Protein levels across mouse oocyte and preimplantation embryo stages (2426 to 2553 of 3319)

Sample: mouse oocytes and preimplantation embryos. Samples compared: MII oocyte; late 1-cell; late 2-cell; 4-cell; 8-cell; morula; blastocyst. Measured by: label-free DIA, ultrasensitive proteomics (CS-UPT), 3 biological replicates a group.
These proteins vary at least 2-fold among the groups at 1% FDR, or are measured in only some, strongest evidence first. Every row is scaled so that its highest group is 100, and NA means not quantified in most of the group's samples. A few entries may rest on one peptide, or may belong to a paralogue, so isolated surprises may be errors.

Gene,Description,MII oocyte,late 1-cell,late 2-cell,4-cell,8-cell,morula,blastocyst
Ankrd27,Ankyrin repeat domain-containing protein 27,97,100,87,85,76,69,44
Gtf2i,General transcription factor II-I,NA,36,23,43,86,100,99
Slc6a9,Sodium- and chloride-dependent glycine transporter 1,76,76,100,94,67,43,45
Wdr45,WD repeat domain phosphoinositide-interacting protein 4,42,46,55,59,62,92,100
Bet1,BET1 homolog,100,85,97,84,53,47,40
Lnpk,Endoplasmic reticulum junction formation protein lunapark,76,84,100,93,62,46,56
Nol8,Nucleolar protein 8,23,20,NA,32,46,29,100
Rad51ap1,RAD51-associated protein 1,NA,NA,NA,22,46,35,100
Wdr62,WD repeat-containing protein 62,NA,NA,NA,NA,62,22,100
Rbm12,RNA-binding protein 12,50,48,47,51,68,65,100
Pacs2,Phosphofurin acidic cluster sorting protein 2,64,100,89,79,78,88,25
Pus10,tRNA pseudouridine synthase Pus10,16,NA,NA,NA,NA,28,100
Ptcd3,Small ribosomal subunit protein mS39,31,39,28,21,42,46,100
Zbtb8os,Protein archease,79,77,100,85,71,70,38
Fam221a,Protein FAM221A,74,93,100,64,55,55,28
Tada3,Transcriptional adapter 3,80,100,74,53,33,46,44
Nlrp9c,"NACHT, LRR and PYD domains-containing protein 9C",97,82,86,100,86,89,37
Selenot,Thioredoxin reductase-like selenoprotein T,45,19,38,33,57,43,100
Ipo11,Importin-11,31,29,33,35,72,55,100
Cyb561d2,Transmembrane reductase CYB561D2,80,100,98,76,62,52,31
Mtfr2,Mitochondrial fission regulator 2,81,100,94,95,74,84,47
Gpaa1,GPI-anchor transamidase component GPAA1,100,89,99,97,66,52,48
Myo1e,Unconventional myosin-Ie,34,21,32,27,29,50,100
Diras2,GTP-binding protein Di-Ras2,100,38,20,18,NA,15,NA
Ogfod3,2-oxoglutarate and iron-dependent oxygenase domain-containing protein 3,100,99,78,79,51,45,50
Prrc2b,Protein PRRC2B,44,51,40,51,59,62,100
Txnrd3,Thioredoxin reductase 3,83,82,81,100,95,72,41
Pias1/Pias2,E3 SUMO-protein ligase PIAS1,30,40,NA,NA,23,19,100
Adh1,Alcohol dehydrogenase 1,62,100,87,90,75,80,40
Erh,Enhancer of rudimentary homolog,46,26,42,37,41,45,100
Arl6,ADP-ribosylation factor-like protein 6,100,87,92,62,77,49,32
Fyttd1,UAP56-interacting factor,NA,15,NA,NA,19,17,100
Kif11,Kinesin-like protein KIF11,48,53,67,65,84,97,100
Ninj2,Ninjurin-2,57,89,100,95,65,57,38
Cst3,Cystatin-C,20,NA,NA,NA,NA,20,100
Nid1,Nidogen-1,NA,NA,NA,NA,NA,33,100
Emc3,ER membrane protein complex subunit 3,39,36,32,33,50,34,100
Cnot7,CCR4-NOT transcription complex subunit 7,100,93,59,48,43,42,36
Rabggtb,Geranylgeranyl transferase type-2 subunit beta,60,68,88,81,63,100,36
Dynlt1,Dynein light chain Tctex-type 1,44,27,32,35,32,24,100
Lrrc47,Leucine-rich repeat-containing protein 47,76,89,96,100,93,95,49
Tspan3,Tetraspanin-3,48,79,87,100,66,99,24
Ecpas,Proteasome adapter and scaffold protein ECM29,83,79,95,93,100,89,47
Pacs1,Phosphofurin acidic cluster sorting protein 1,79,80,94,88,100,87,49
Pdha2,"Pyruvate dehydrogenase E1 component subunit alpha, testis-specific form, mitochondrial",37,89,81,73,100,49,46
Dennd11,DENN domain-containing protein 11,100,93,78,95,78,67,40
Hnrnpdl,Heterogeneous nuclear ribonucleoprotein D-like,45,44,43,42,51,65,100
Gnpda1,Glucosamine-6-phosphate deaminase 1,76,68,68,75,100,71,41
Pcyox1,Prenylcysteine oxidase 1,92,78,78,100,89,67,39
Ntpcr,Cancer-related nucleoside-triphosphatase homolog,88,99,100,86,70,54,45
Unk,RING finger protein unkempt homolog,94,100,70,42,42,27,38
Atg2a,Autophagy-related protein 2 homolog A,92,99,83,72,45,56,100
Mapk9,Mitogen-activated protein kinase 9,74,73,94,100,85,66,45
Gemin2,Gem-associated protein 2,NA,NA,NA,NA,29,100,36
C2cd3,C2 domain-containing protein 3,64,100,30,24,NA,NA,NA
Cops2,COP9 signalosome complex subunit 2,89,80,89,89,100,90,45
Gxylt1,Glucoside xylosyltransferase 1,100,75,82,80,42,34,40
Fkbp4,Peptidyl-prolyl cis-trans isomerase FKBP4,56,49,57,59,62,69,100
Nvl,Nuclear valosin-containing protein-like,24,22,22,23,37,64,100
Klf5,Krueppel-like factor 5,NA,NA,NA,24,19,45,100
Tdrd7,Tudor domain-containing protein 7,91,100,84,80,68,55,37
Commd10,COMM domain-containing protein 10,25,42,41,34,41,27,100
Marf1,Meiosis regulator and mRNA stability factor 1,57,100,33,18,34,27,50
Ppp1r10,Serine/threonine-protein phosphatase 1 regulatory subunit 10,41,48,43,46,56,67,100
Osgep,tRNA N6-adenosine threonylcarbamoyltransferase,39,46,49,51,46,62,100
Aasdhppt,L-aminoadipate-semialdehyde dehydrogenase-phosphopantetheinyl transferase,23,28,NA,NA,NA,NA,100
Znf207,BUB3-interacting and GLEBS motif-containing protein ZNF207,52,53,40,39,51,65,100
Ubxn2b,UBX domain-containing protein 2B,100,92,57,55,31,NA,32
Epb41,Protein 4.1,42,61,100,74,46,37,61
Gemin7,Gem-associated protein 7,68,64,35,24,65,31,100
Crtap,Cartilage-associated protein,80,100,62,52,36,32,45
Lpcat1,Lysophosphatidylcholine acyltransferase 1,100,75,69,63,60,36,55
Ado,2-aminoethanethiol dioxygenase,86,100,93,94,77,66,49
Camkmt,Calmodulin-lysine N-methyltransferase,98,100,86,82,65,53,37
Zfyve21,Zinc finger FYVE domain-containing protein 21,71,100,50,30,21,18,49
Tefm,"Transcription elongation factor, mitochondrial",43,19,19,26,51,49,100
Psmd3,26S proteasome non-ATPase regulatory subunit 3,54,48,45,46,64,74,100
Aplf,Aprataxin and PNK-like factor,100,94,83,72,63,55,41
Zmym4,Zinc finger MYM-type protein 4,31,NA,NA,NA,91,54,100
Pstpip1,Proline-serine-threonine phosphatase-interacting protein 1,86,98,89,86,100,75,41
Fmo5,Flavin-containing monooxygenase 5,88,100,33,53,22,NA,NA
As3mt,Arsenite methyltransferase,17,NA,NA,NA,NA,NA,100
Hmgn5,High mobility group nucleosome-binding domain-containing protein 5,32,49,65,72,62,58,100
Arrdc1,Arrestin domain-containing protein 1,100,76,83,88,81,83,43
Dctpp1,dCTP pyrophosphatase 1,100,55,69,57,54,50,33
Tma16,Translation machinery-associated protein 16,NA,NA,NA,32,65,77,100
Fdps,Farnesyl pyrophosphate synthase,43,40,43,50,49,69,100
Q9D937,Uncharacterized protein C11orf98 homolog,45,46,24,36,42,57,100
Rab2a,Ras-related protein Rab-2A,91,78,90,100,82,73,40
Lsm8,U6 snRNA-associated Sm-like protein LSm8,47,40,46,67,56,100,85
Snrpg,Small nuclear ribonucleoprotein G,55,46,45,47,53,75,100
Dido1,Death-inducer obliterator 1,26,31,NA,36,34,41,100
Dnajb3,DnaJ homolog subfamily B member 3,89,17,65,NA,NA,100,NA
Tfcp2l1,Transcription factor CP2-like protein 1,100,69,49,NA,NA,21,18
Leo1,RNA polymerase-associated protein LEO1,47,36,49,73,71,79,100
Trip13,Pachytene checkpoint protein 2 homolog,43,38,42,50,70,100,90
Cnnm2,Metal transporter CNNM2,35,NA,32,61,65,70,100
Prmt6,Protein arginine N-methyltransferase 6,NA,NA,70,NA,NA,27,100
Cobll1,Cordon-bleu protein-like 1,93,100,100,74,69,59,45
Plbd1,Phospholipase B-like 1,24,NA,17,53,53,72,100
Guca1a,Guanylyl cyclase-activating protein 1,NA,NA,36,30,45,100,34
Asns,Asparagine synthetase [glutamine-hydrolyzing],25,NA,NA,NA,47,38,100
Kdm1b,Lysine-specific histone demethylase 1B,92,100,62,68,67,55,49
Gdap1,Ganglioside-induced differentiation-associated protein 1,77,92,100,82,81,29,47
Rgs2,Regulator of G-protein signaling 2,100,27,NA,NA,NA,NA,NA
Pdcd6,Programmed cell death protein 6,49,38,46,40,45,46,100
Ncbp1,Nuclear cap-binding protein subunit 1,27,44,34,46,69,100,72
Dctn3,Dynactin subunit 3,97,87,93,100,83,92,41
Pak4,Serine/threonine-protein kinase PAK 4,43,63,71,65,68,73,100
Aplp2,Amyloid beta precursor like protein 2,57,30,30,32,21,29,100
Gnl3l,Guanine nucleotide-binding protein-like 3-like protein,NA,NA,NA,28,46,66,100
Mrpl19,Large ribosomal subunit protein bL19m,27,NA,NA,NA,36,38,100
Ppp6r3,Serine/threonine-protein phosphatase 6 regulatory subunit 3,47,45,53,57,68,66,100
Ccdc12,Coiled-coil domain-containing protein 12,86,74,43,45,41,54,100
Riok1,Serine/threonine-protein kinase RIO1,95,78,NA,NA,20,34,100
Tpd52,Tumor protein D52,95,83,100,93,83,90,47
Usf1,Upstream stimulatory factor 1,NA,NA,NA,NA,25,NA,100
Mcl1,Induced myeloid leukemia cell differentiation protein Mcl-1 homolog,NA,NA,40,53,63,100,82
Gfpt1,Glutamine--fructose-6-phosphate aminotransferase [isomerizing] 1,67,60,79,80,91,100,48
Slc25a11,Mitochondrial 2-oxoglutarate/malate carrier protein,45,46,45,48,59,66,100
Lsm6,U6 snRNA-associated Sm-like protein LSm6,100,76,93,100,84,74,35
Pigt,GPI-anchor transamidase component PIGT,100,79,90,82,79,52,42
Kdm6a,Lysine-specific demethylase 6A,100,75,35,31,31,37,66
Rnf111,E3 ubiquitin-protein ligase Arkadia,95,100,27,35,25,20,42
Uvrag,UV radiation resistance-associated protein,100,90,94,90,100,75,49
Ube2d2,Ubiquitin-conjugating enzyme E2 D2,73,71,83,100,96,76,41
Rhoa,Transforming protein RhoA,73,80,100,78,59,60,45
Gli3,Transcriptional activator GLI3,58,89,100,45,19,NA,NA